== Protein profiles across eleven organs and cultured tissues of Douglas fir (Pseudotsuga menziesii) (rows 1–131 of 3682) ==

Douglas fir is a conifer grown widely for timber whose very large genome is hard to annotate, so measuring which predicted proteins are actually present in each organ helps validate gene models. Needles, buds, and young male and female strobili (immature cones) were collected in spring, immature seeds in mid-summer, and roots, stems and xylem from the tree. The cultured materials come from somatic embryogenesis, in which embryos are regenerated from tissue in culture: an embryogenic mass carrying immature somatic embryos, mature somatic embryos grown on maturation medium, and a non-embryogenic callus line.

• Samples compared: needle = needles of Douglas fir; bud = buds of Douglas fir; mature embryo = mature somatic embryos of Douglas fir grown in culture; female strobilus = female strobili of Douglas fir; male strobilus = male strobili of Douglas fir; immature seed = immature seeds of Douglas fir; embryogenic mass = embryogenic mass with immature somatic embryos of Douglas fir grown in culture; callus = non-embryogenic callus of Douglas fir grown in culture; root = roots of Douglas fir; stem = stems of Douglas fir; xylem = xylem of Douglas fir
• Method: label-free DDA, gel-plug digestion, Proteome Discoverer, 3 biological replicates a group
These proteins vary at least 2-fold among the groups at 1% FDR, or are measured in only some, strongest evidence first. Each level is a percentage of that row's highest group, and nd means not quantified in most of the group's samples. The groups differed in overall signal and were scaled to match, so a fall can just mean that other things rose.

Id,Protein name,needle,bud,mature embryo,female strobilus,male strobilus,immature seed,embryogenic mass,callus,root,stem,xylem
PSME_00003758-RA,"ribulose 1,5-bisphosphate carboxylase/oxygenase large subunit (chloroplast)",100,<1,<1,3,<1,1,<1,<1,<1,9,1
PSME_00018823-RA,"ribulose-1,5-bisphosphate carboxylase/oxygenase large subunit (chloroplast)",100,<1,<1,5,<1,2,<1,<1,<1,15,1
PSME_00018769-RA,"ribulose 1,5-bisphosphate carboxylase/oxygenase large subunit",100,1,<1,5,<1,2,<1,<1,<1,14,1
PSME_00010512-RA,"vicilin-like antimicrobial peptides 2-2, partial",<1,<1,29,<1,<1,100,<1,<1,<1,<1,<1
PSME_00039147-RA,"ribulose bisphosphate carboxylase/oxygenase activase, chloroplastic isoform X1",100,<1,<1,2,<1,<1,nd,<1,nd,6,<1
PSME_00048172-RA,citrin precursor,<1,<1,<1,<1,nd,100,<1,<1,nd,<1,<1
PSME_00019361-RA,oleosin 1,1,<1,69,<1,4,100,<1,<1,<1,<1,<1
PSME_00042641-RA,"fructose-bisphosphate aldolase 1, chloroplastic-like",100,2,<1,6,<1,<1,<1,<1,<1,24,9
PSME_00037194-RA,"peroxiredoxin Q, chloroplastic",100,2,<1,3,2,<1,nd,<1,<1,10,<1
PSME_00031474-RA,,<1,<1,nd,<1,<1,nd,<1,nd,nd,1,100
PSME_00056089-RA,not_annotated,nd,<1,<1,<1,<1,100,nd,nd,<1,<1,<1
PSME_00014614-RA,glutamine synthetase cytosolic isozyme,100,1,nd,4,<1,nd,nd,<1,<1,10,1
PSME_00024935-RA,citrin precursor,<1,<1,3,<1,nd,100,<1,<1,<1,<1,<1
PSME_00039819-RA,stress-related protein-like,13,<1,<1,<1,2,3,<1,<1,<1,23,100
PSME_00026698-RA,vicilin-like antimicrobial peptides 2-2,nd,<1,28,<1,<1,100,<1,<1,nd,<1,<1
PSME_00055102-RA,probable S-adenosylmethionine-dependent methyltransferase At5g38100,31,16,<1,13,26,100,<1,<1,nd,63,84
PSME_00010490-RA,"30S ribosomal protein S9, chloroplastic-like",12,5,<1,8,3,<1,nd,<1,<1,10,100
PSME_00010657-RA,probable galactinol--sucrose galactosyltransferase 6,nd,<1,3,<1,<1,100,<1,<1,<1,<1,<1
PSME_00037344-RA,17.6 kDa class I heat shock protein-like,<1,<1,<1,nd,<1,1,<1,<1,3,2,100
PSME_00021144-RA,citrin precursor,nd,<1,nd,<1,<1,100,<1,nd,<1,<1,<1
PSME_00050055-RA,probable NAD(P)H dehydrogenase (quinone) FQR1-like 1,9,<1,1,1,7,6,19,3,100,2,<1
PSME_00022411-RA,not_annotated,6,4,<1,<1,2,<1,<1,<1,<1,100,49
PSME_00001495-RA,"malate dehydrogenase, glyoxysomal",100,<1,<1,2,2,1,<1,nd,<1,6,<1
PSME_00016340-RA,alpha-mannosidase 2x,33,54,2,72,72,<1,48,25,46,47,100
PSME_00031011-RA,"ribulose bisphosphate carboxylase small chain, chloroplastic-like",100,1,<1,4,3,<1,<1,<1,<1,17,<1
PSME_00010514-RA,"vicilin-like antimicrobial peptides 2-2, partial",nd,nd,100,<1,<1,73,<1,<1,<1,<1,nd
PSME_00056876-RA,not_annotated,nd,nd,2,nd,<1,100,<1,<1,<1,nd,nd
PSME_00019185-RA,"ferredoxin--NADP reductase, leaf isozyme, chloroplastic",100,2,<1,10,2,nd,nd,nd,<1,29,5
PSME_00011716-RA,phenylalanine ammonia-lyase,100,8,<1,6,13,<1,<1,4,6,15,2
PSME_00003538-RA,"oxygen-evolving enhancer protein 2, chloroplastic",100,4,nd,7,2,nd,<1,nd,nd,18,7
PSME_00028642-RA,"aspartate aminotransferase, cytoplasmic",<1,<1,5,<1,<1,100,<1,<1,<1,<1,<1
PSME_00049016-RA,peroxidase 72-like,<1,11,nd,7,4,<1,1,5,49,38,100
PSME_00018770-RA,ATP synthase CF1 beta chain (chloroplast),100,3,<1,6,1,<1,<1,1,<1,23,6
PSME_00010516-RA,"vicilin-like antimicrobial peptides 2-2, partial",<1,<1,100,<1,<1,16,<1,nd,nd,<1,nd
PSME_00039005-RA,"oxygen-evolving enhancer protein 3-2, chloroplastic-like",100,2,<1,3,1,<1,<1,<1,<1,17,2
PSME_00029563-RA,ATP synthase CF1 alpha chain (chloroplast),100,2,<1,5,<1,<1,<1,1,<1,16,3
PSME_00046128-RA,anthocyanidin reductase,6,92,<1,100,2,<1,<1,2,22,10,47
PSME_00034791-RA,alpha/beta hydrolase family protein,2,<1,<1,<1,100,nd,<1,<1,<1,<1,<1
PSME_00011261-RA,patellin-3-like,<1,2,4,1,2,100,7,12,8,3,11
PSME_00007809-RA,double-stranded RNA-binding protein 8-like,<1,<1,5,<1,<1,100,<1,<1,<1,<1,<1
PSME_00015002-RA,"serine hydroxymethyltransferase, mitochondrial",100,<1,<1,2,1,nd,<1,nd,nd,11,nd
PSME_00050407-RA,"ribulose bisphosphate carboxylase small chain, chloroplastic-like",100,3,<1,8,<1,nd,nd,3,<1,18,<1
PSME_00003425-RA,"naringenin,2-oxoglutarate 3-dioxygenase-like",28,78,4,92,8,3,<1,<1,94,9,100
PSME_00005982-RA,peroxygenase 1,nd,<1,40,<1,2,100,<1,nd,<1,<1,8
PSME_00021143-RA,citrin precursor,nd,<1,3,<1,<1,100,<1,<1,<1,<1,<1
PSME_00056914-RA,zinc finger CCCH domain-containing protein 14-like,<1,<1,5,<1,<1,100,<1,<1,<1,<1,<1
PSME_00021336-RA,CF1 beta subunit of ATP synthase (chloroplast),100,2,<1,5,1,<1,nd,<1,<1,20,2
PSME_00039876-RA,early nodulin-like protein 2,<1,50,100,35,11,29,80,46,27,11,3
PSME_00010853-RA,CO(2)-response secreted protease,15,11,<1,<1,1,1,5,67,<1,100,90
PSME_00008602-RA,"elongation factor TuB, chloroplastic",100,8,3,14,3,<1,2,1,1,18,2
PSME_00009045-RA,hypersensitive-induced response protein 1,100,<1,<1,4,1,<1,<1,2,<1,8,2
PSME_00003738-RA,ATP-dependent zinc metalloprotease FTSH 2,100,6,<1,13,3,<1,<1,2,1,36,9
PSME_00056144-RA,non-specific lipid-transfer protein 8-like,nd,<1,nd,nd,100,nd,<1,<1,<1,<1,nd
PSME_00043398-RA,glucose and ribitol dehydrogenase homolog 1 isoform X1,<1,nd,100,nd,19,63,<1,1,<1,<1,<1
PSME_00032617-RA,aspartic proteinase nepenthesin-2-like,17,nd,nd,<1,nd,nd,nd,<1,<1,5,100
PSME_00009118-RA,embryonic protein DC-8 isoform X1,3,7,16,8,100,29,<1,<1,1,5,3
PSME_00005308-RA,histone deacetylase HDT2-like,<1,8,100,5,4,76,43,49,29,<1,<1
PSME_00032107-RA,probable ADP-ribosylation factor GTPase-activating protein AGD5 isoform X1,50,37,nd,30,31,1,<1,<1,nd,58,100
PSME_00056530-RA,not_annotated,<1,<1,<1,<1,<1,100,<1,<1,<1,nd,nd
PSME_00028700-RA,dihydrofolate reductase-like,24,57,<1,71,14,nd,<1,3,98,16,100
PSME_00003121-RA,"granule-bound starch synthase 1, chloroplastic/amyloplastic-like isoform X3",46,7,10,12,17,2,<1,<1,6,100,98
PSME_00024381-RA,GEM-like protein 5,<1,<1,<1,<1,2,<1,<1,<1,<1,6,100
PSME_00002475-RA,"cytochrome b6-f complex iron-sulfur subunit 2, chloroplastic",100,4,<1,6,1,nd,<1,<1,nd,24,<1
PSME_00037402-RA,peroxidase 4-like,3,<1,nd,nd,<1,nd,nd,<1,nd,5,100
PSME_00013127-RA,DEAD-box ATP-dependent RNA helicase 31-like,25,25,1,19,12,nd,1,<1,<1,22,100
PSME_00004342-RA,11-beta-hydroxysteroid dehydrogenase 1B,nd,<1,64,<1,100,46,<1,<1,<1,<1,1
PSME_00004229-RA,"ferredoxin-dependent glutamate synthase 1, chloroplastic/mitochondrial-like",100,34,24,2,<1,30,20,28,16,17,14
PSME_00055415-RA,red chlorophyll catabolite reductase,64,4,<1,2,3,<1,<1,14,<1,52,100
PSME_00030113-RA,peroxidase 12,<1,<1,<1,<1,<1,<1,<1,100,<1,<1,nd
PSME_00004883-RA,carbonic anhydrase 2-like,100,<1,<1,1,<1,12,<1,<1,<1,2,<1
PSME_00024031-RA,UF642 l-GalL-responsive protein 1,<1,21,3,46,11,<1,100,8,11,<1,<1
PSME_00002374-RA,heat shock 70 kDa protein 17,7,8,7,9,12,100,12,14,10,6,<1
PSME_00018464-RA,malate dehydrogenase,100,4,<1,8,<1,nd,<1,1,<1,19,10
PSME_00023147-RA,beta-D-xylosidase 1-like,<1,1,<1,<1,5,11,nd,100,<1,<1,nd
PSME_00033805-RA,cyanidin-3-O-glucoside 2-O-glucuronosyltransferase,10,81,<1,68,4,nd,nd,4,3,46,100
PSME_00037656-RA,"31 kDa ribonucleoprotein, chloroplastic-like",69,41,nd,42,66,28,<1,<1,2,100,85
PSME_00033145-RA,40S ribosomal protein S15 isoform X2,47,77,39,77,29,100,27,9,61,27,<1
PSME_00034734-RA,40S ribosomal protein S17,51,100,73,94,51,65,50,16,62,36,<1
PSME_00018249-RA,"glycine dehydrogenase (decarboxylating), mitochondrial",100,3,1,5,3,1,2,2,2,11,<1
PSME_00004028-RA,NAD(P)-binding rossmann-fold protein,100,5,<1,5,1,nd,<1,nd,<1,25,6
PSME_00023454-RA,"LRX1, putative",<1,nd,19,nd,<1,100,nd,<1,<1,<1,<1
PSME_00049260-RA,low-temperature-induced 65 kDa protein-like,nd,<1,29,1,44,100,<1,<1,<1,nd,nd
PSME_00030732-RA,60S ribosomal protein L5,27,24,37,55,17,100,23,7,39,19,<1
PSME_00027074-RA,"glucan endo-1,3-beta-glucosidase 8-like",8,5,<1,1,2,nd,2,1,2,100,43
PSME_00047298-RA,aldose 1-epimerase-like,<1,2,22,2,4,10,12,100,8,15,<1
PSME_00048729-RA,probable xyloglucan endotransglucosylase/hydrolase protein 7,nd,nd,<1,nd,100,nd,2,<1,<1,nd,<1
PSME_00031572-RA,MLP-like protein 423,28,14,3,100,19,2,<1,<1,<1,11,<1
PSME_00007486-RA,eukaryotic translation initiation factor 3 subunit I,5,30,35,29,46,15,22,22,100,5,<1
PSME_00013348-RA,O2 evolving complex 33kD family protein,100,4,<1,9,2,<1,nd,<1,<1,25,7
PSME_00010125-RA,phenylalanine ammonia-lyase-like,<1,37,6,42,26,100,2,1,45,<1,26
PSME_00002021-RA,serine carboxypeptidase-like 45,1,1,15,2,<1,7,100,5,3,2,<1
PSME_00052572-RA,zerumbone synthase,4,2,1,1,2,3,26,100,2,3,<1
PSME_00019197-RA,acid phosphatase 1-like,100,7,2,6,5,<1,7,5,2,17,12
PSME_00010042-RA,antifungal protein ginkbilobin-2-like,100,nd,1,1,<1,<1,1,<1,<1,59,nd
PSME_00010293-RA,apolipoprotein D,14,3,2,6,2,<1,<1,3,<1,28,100
PSME_00056454-RA,chlorophyll a-b binding protein of LHCII type 1-like,100,8,<1,25,4,nd,<1,<1,nd,47,17
PSME_00038002-RA,UF642 l-GalL-responsive protein 1,nd,<1,100,<1,<1,84,11,nd,nd,<1,nd
PSME_00021791-RA,ubiquitin fusion degradation protein 1 homolog,1,<1,3,<1,<1,100,<1,<1,<1,<1,2
PSME_00032247-RA,,nd,<1,13,nd,100,2,<1,<1,<1,nd,<1
PSME_00009575-RA,betaine aldehyde dehydrogenase 2-like,100,4,<1,5,4,3,nd,<1,<1,10,10
PSME_00052359-RA,germin-like protein subfamily 1 member 1,18,2,<1,nd,2,<1,1,7,<1,100,nd
PSME_00039380-RA,protein HOTHEAD-like isoform X1,13,9,<1,3,13,1,nd,<1,2,40,100
PSME_00011579-RA,"50S ribosomal protein L5, chloroplastic",100,9,2,15,3,<1,4,<1,2,14,nd
PSME_00021895-RA,serine carboxypeptidase-like 40 isoform X1,<1,<1,nd,<1,100,nd,nd,nd,<1,<1,<1
PSME_00040896-RA,NADH dehydrogenase,100,52,50,36,47,35,35,54,48,71,<1
PSME_00049080-RA,peroxidase 72-like,nd,3,<1,8,4,2,nd,2,1,18,100
PSME_00024504-RA,60S ribosomal protein L22-2,52,100,55,81,54,60,24,10,59,34,<1
PSME_00015103-RA,"photosystem I reaction center subunit II, chloroplastic-like",100,4,nd,8,2,nd,nd,<1,nd,28,3
PSME_00007880-RA,"phosphoribulokinase, chloroplastic",100,1,<1,7,<1,<1,<1,<1,nd,20,3
PSME_00011278-RA,"sedoheptulose-1,7-bisphosphatase, chloroplastic",100,2,nd,7,<1,nd,nd,<1,nd,32,2
PSME_00033245-RA,dihydroflavonol-4-reductase,5,57,5,72,5,2,<1,3,100,8,17
PSME_00003829-RA,,<1,2,100,5,9,33,13,24,3,5,1
PSME_00019924-RA,DAO-domain-containing protein,<1,2,100,1,1,40,<1,<1,nd,nd,nd
PSME_00043539-RA,"plastid-lipid-associated protein, chloroplastic-like",100,3,2,1,1,2,3,4,3,25,40
PSME_00055106-RA,,9,27,15,49,100,3,51,8,46,12,<1
PSME_00031614-RA,"heat shock 70 kDa protein, mitochondrial-like",13,2,20,<1,5,100,2,6,<1,8,21
PSME_00014591-RA,"chlorophyll a-b binding protein CP26, chloroplastic",100,4,nd,21,3,nd,nd,<1,nd,35,3
PSME_00046429-RA,zeamatin-like,<1,2,<1,<1,<1,nd,3,100,2,36,nd
PSME_00008089-RA,ribulose bisphosphate carboxylase small chain clone 512-like,22,24,<1,32,13,78,1,7,7,100,73
PSME_00009971-RA,Maternal effect embryo arrest 18,<1,<1,2,<1,100,1,5,3,<1,<1,<1
PSME_00032683-RA,CO(2)-response secreted protease-like,9,23,<1,10,16,4,nd,18,46,100,45
PSME_00038261-RA,peroxidase 12,nd,nd,<1,<1,<1,nd,8,100,19,<1,nd
PSME_00005924-RA,peroxidase A2-like,<1,<1,nd,<1,3,nd,nd,2,3,21,100
PSME_00034116-RA,nodal modulator 3,<1,<1,10,2,2,100,3,1,<1,<1,<1
PSME_00037040-RA,protein MOTHER of FT and TF 1,2,<1,100,<1,25,46,<1,1,5,<1,<1
PSME_00004341-RA,11-beta-hydroxysteroid dehydrogenase 1B,1,4,100,7,15,24,<1,1,4,1,<1
PSME_00015941-RA,glutathione S-transferase DHAR2-like,100,99,25,46,19,32,<1,3,7,48,64
PSME_00037551-RA,citrin precursor,<1,<1,1,<1,<1,100,1,2,<1,<1,1
PSME_00026033-RA,"glyceraldehyde-3-phosphate dehydrogenase B, chloroplastic",100,<1,nd,3,<1,nd,nd,<1,<1,9,<1
PSME_00002414-RA,major allergen Pru ar 1,100,nd,<1,nd,nd,nd,<1,<1,<1,2,<1
PSME_00024224-RA,2-methylene-furan-3-one reductase-like,65,20,<1,32,28,20,nd,29,35,38,100

Rubisco subunits, Rubisco activase, oxygen-evolving enhancer protein 2 and ferredoxin–NADP reductase peak in needles and reach only a minor fraction of that level in stems, which carry some green tissue. Vicilin-like storage proteins and oleosin are abundant in both immature seeds and mature somatic embryos; most peak in immature seeds, but one vicilin-like protein peaks in the embryos. This is consistent with embryo maturation laying down reserves. Galactinol–sucrose galactosyltransferase, an enzyme of raffinose-family sugar synthesis, peaks in immature seeds. Xylem has its own signature, including a chitinase-like protein, a small heat shock protein and a stress-related protein. The cultured materials (embryogenic mass, mature somatic embryos and callus) all derive from one embryogenic line, so their replicates are repeats from a single genotype rather than independent individuals.